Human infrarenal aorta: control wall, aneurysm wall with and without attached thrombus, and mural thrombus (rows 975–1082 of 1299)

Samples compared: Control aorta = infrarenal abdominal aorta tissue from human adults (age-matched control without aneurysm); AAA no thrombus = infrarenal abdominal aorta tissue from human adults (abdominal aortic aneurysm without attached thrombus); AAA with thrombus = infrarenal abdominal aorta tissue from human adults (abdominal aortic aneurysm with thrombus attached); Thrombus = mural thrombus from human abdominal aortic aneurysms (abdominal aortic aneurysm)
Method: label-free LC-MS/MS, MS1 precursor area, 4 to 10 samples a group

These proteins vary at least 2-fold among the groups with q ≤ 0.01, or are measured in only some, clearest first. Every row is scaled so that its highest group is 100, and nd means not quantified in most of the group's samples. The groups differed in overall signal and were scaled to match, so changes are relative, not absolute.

Gene name,Accession,Description,Control aorta,AAA no thrombus,AAA with thrombus,Thrombus
RAI14,Q9P0K7,Ankycorbin,100,24,22,31
KIF5B,P33176,Kinesin-1 heavy chain,100,39,36,23
SNX4,O95219,Sorting nexin-4,100,30,nd,nd
COPB1,P53618,Coatomer subunit beta,100,89,40,33
STRAP,Q9Y3F4,Serine-threonine kinase receptor-associated protein,100,68,26,44
VWA5A,O00534,von Willebrand factor A domain-containing protein 5A,100,18,33,59
CD99,P14209,CD99 antigen,100,73,41,29
RAP1A,P62834,Ras-related protein Rap-1A,100,37,21,33
NAPG,Q99747,Gamma-soluble NSF attachment protein,100,40,nd,33
AK2,P54819,"Adenylate kinase 2, mitochondrial",31,100,39,88
IPO9,Q96P70,Importin-9,27,22,nd,100
SF3B3,Q15393,Splicing factor 3B subunit 3,20,100,nd,nd
SRP54,P61011,Signal recognition particle subunit SRP54,31,72,100,nd
TXNRD2,Q9NNW7,"Thioredoxin reductase 2, mitochondrial",45,100,nd,nd
UBE2K,P61086,Ubiquitin-conjugating enzyme E2 K,91,23,44,100
HNRNPK,P61978,Heterogeneous nuclear ribonucleoprotein K,84,100,41,26
FBLN2,P98095,Fibulin-2,59,31,100,16
ADI1,Q9BV57,Acireductone dioxygenase,100,27,55,38
YOD1,Q5VVQ6,Ubiquitin thioesterase OTU1,nd,20,38,100
CLIP1,P30622,CAP-Gly domain-containing linker protein 1,100,29,nd,nd
AFG3L2,Q9Y4W6,Mitochondrial inner membrane m-AAA protease component AFG3L2,31,60,nd,100
CTPS1,P17812,CTP synthase 1,100,23,44,37
PLEKHO2,Q8TD55,Pleckstrin homology domain-containing family O member 2,31,100,49,85
LUM,P51884,Lumican,57,92,100,26
EIF4H,Q15056,Eukaryotic translation initiation factor 4H,100,60,36,28
EIF3E,P60228,Eukaryotic translation initiation factor 3 subunit E,60,100,nd,25
LAMA5,O15230,Laminin subunit alpha-5,23,28,60,100
SH3KBP1,Q96B97,SH3 domain-containing kinase-binding protein 1,30,100,nd,86
MGP,P08493,Matrix Gla protein,100,18,33,nd
EHD1,Q9H4M9,EH domain-containing protein 1,100,57,19,54
EFEMP1,Q12805,EGF-containing fibulin-like extracellular matrix protein 1,100,27,63,24
CMBL,Q96DG6,Carboxymethylenebutenolidase homolog,100,28,26,20
CISD1,Q9NZ45,CDGSH iron-sulfur domain-containing protein 1,56,100,28,nd
RAB22A,Q9UL26,Ras-related protein Rab-22A,100,31,nd,nd
SNX3,O60493,Sorting nexin-3,100,62,59,33
CIRBP,D6W5Y5,"Cold inducible RNA binding protein, isoform CRA_c",91,57,100,23
PHLDB1,Q86UU1,Pleckstrin homology-like domain family B member 1,100,27,nd,nd
EIF3B,P55884,Eukaryotic translation initiation factor 3 subunit B,51,66,100,17
RPS2,P15880,Small ribosomal subunit protein uS5,46,100,40,17
PSMC1,P62191,26S proteasome regulatory subunit 4,100,34,27,25
CDC37,Q16543,Hsp90 co-chaperone Cdc37,100,78,33,26
TMX3,Q96JJ7,Protein disulfide-isomerase TMX3,29,42,29,100
LYZ,P61626,Lysozyme C,26,58,95,100
ARF6,P62330,ADP-ribosylation factor 6,79,73,100,33
CES1,P23141,Liver carboxylesterase 1,100,74,32,26
PLCD1,P51178,"1-phosphatidylinositol 4,5-bisphosphate phosphodiesterase delta-1",100,18,82,64
BPNT1,O95861,"3'(2'),5'-bisphosphate nucleotidase 1",100,35,37,84
THBS2,P35442,Thrombospondin-2,21,70,100,36
CD47,Q08722,Leukocyte surface antigen CD47,43,30,64,100
PRKAA1,Q13131,5'-AMP-activated protein kinase catalytic subunit alpha-1,26,36,21,100
TNXB,E7EPZ9,Tenascin-X,63,100,35,18
MTDH,Q86UE4,Protein LYRIC,57,100,36,23
ST13,P50502,Hsc70-interacting protein,34,30,39,100
ANXA4,P09525,Annexin A4,100,50,32,30
VPS4B,O75351,Vacuolar protein sorting-associated protein 4B,100,77,31,nd
ANXA6,P08133,Annexin A6,100,71,51,26
GMFB,G3V4P8,Glia maturation factor beta,33,69,100,89
FBLN1,P23142,Fibulin-1,100,22,74,27
CFD,K7ERG9,Complement factor D,51,18,97,100
C1orf198,Q9H425,Uncharacterized protein C1orf198,100,24,37,nd
RETSAT,Q6NUM9,"All-trans-retinol 13,14-reductase",24,100,nd,nd
ITPR1,Q14643,"Inositol 1,4,5-trisphosphate-gated calcium channel ITPR1",63,29,46,100
MYH9,P35579,Myosin-9,34,26,69,100
RAN,J3KQE5,GTP-binding nuclear protein Ran,33,51,61,100
SELENOM,Q8WWX9,Selenoprotein M,100,28,24,nd
PDIA4,P13667,Protein disulfide-isomerase A4,67,100,58,31
NUDC,Q9Y266,Nuclear migration protein nudC,100,60,32,38
CPT2,P23786,"Carnitine O-palmitoyltransferase 2, mitochondrial",31,100,nd,nd
SNRNP70,P08621,U1 small nuclear ribonucleoprotein 70 kDa,32,100,nd,nd
RPL23A,A8MUS3,60S ribosomal protein L23a,47,100,29,20
SLC25A24,Q6NUK1,Mitochondrial adenyl nucleotide antiporter SLC25A24,57,100,26,35
HEPH,Q9BQS7,Hephaestin,100,20,nd,nd
FH,P07954,"Fumarate hydratase, mitochondrial",39,71,62,100
STEAP4,Q687X5,Metalloreductase STEAP4,21,100,22,20
MAT2A,P31153,S-adenosylmethionine synthase isoform type-2,100,100,27,nd
PHPT1,Q9NRX4,14 kDa phosphohistidine phosphatase,100,47,27,30
K7N7A8,K7N7A8,Ubiquitin carboxyl-terminal hydrolase MINDY,100,24,36,46
HNRNPAB,Q99729,Heterogeneous nuclear ribonucleoprotein A/B,100,41,42,42
SH3BGRL,O75368,Adapter SH3BGRL,100,41,42,35
MCU,Q8NE86,"Calcium uniporter protein, mitochondrial",28,47,nd,100
SOD2,P04179,"Superoxide dismutase [Mn], mitochondrial",21,100,42,63
CD209,Q9NNX6,CD209 antigen,21,100,31,nd
S100A4,P26447,Protein S100-A4,100,37,38,33
DDRGK1,Q96HY6,DDRGK domain-containing protein 1,24,22,nd,100
RPL29,P47914,Large ribosomal subunit protein eL29,63,100,21,nd
HM13,Q8TCT9,Signal peptide peptidase,29,100,92,56
UBE2I,P63279,SUMO-conjugating enzyme UBC9,78,100,38,32
HIBCH,Q6NVY1,"3-hydroxyisobutyryl-CoA hydrolase, mitochondrial",75,37,100,23
PFDN4,E9PQY2,Prefoldin subunit 4,23,100,nd,nd
UBE2H,P62256,Ubiquitin-conjugating enzyme E2 H,100,37,34,nd
EIF3L,B0QY89,Eukaryotic translation initiation factor 3 subunit L,77,100,31,31
PDAP1,Q13442,28 kDa heat- and acid-stable phosphoprotein,100,38,39,nd
GLRX3,O76003,Glutaredoxin-3,36,60,43,100
ACYP2,P14621,Acylphosphatase-2,100,40,36,nd
PRKCSH,K7ELL7,Glucosidase 2 subunit beta,55,100,33,29
ENDOD1,O94919,Endonuclease domain-containing 1 protein,95,70,24,100
PSMD8,P48556,26S proteasome non-ATPase regulatory subunit 8,34,56,58,100
TUBB,P07437,Tubulin beta chain,100,64,28,35
EMD,P50402,Emerin,100,45,33,30
PSMB10,P40306,Proteasome subunit beta type-10,27,87,48,100
COLGALT1,Q8NBJ5,Procollagen galactosyltransferase 1,23,71,28,100
TRIM47,Q96LD4,E3 ubiquitin-protein ligase TRIM47,38,25,88,100
CPT1A,P50416,"Carnitine O-palmitoyltransferase 1, liver isoform",100,29,nd,nd
NHP2L1,B1AHD1,NHP2-like protein 1,30,100,nd,nd
BLMH,Q13867,Bleomycin hydrolase,47,26,48,100
EIF3A,Q14152,Eukaryotic translation initiation factor 3 subunit A,52,100,35,30
GPX3,P22352,Glutathione peroxidase 3,36,42,99,100
U2AF2,P26368,Splicing factor U2AF 65 kDa subunit,27,100,nd,nd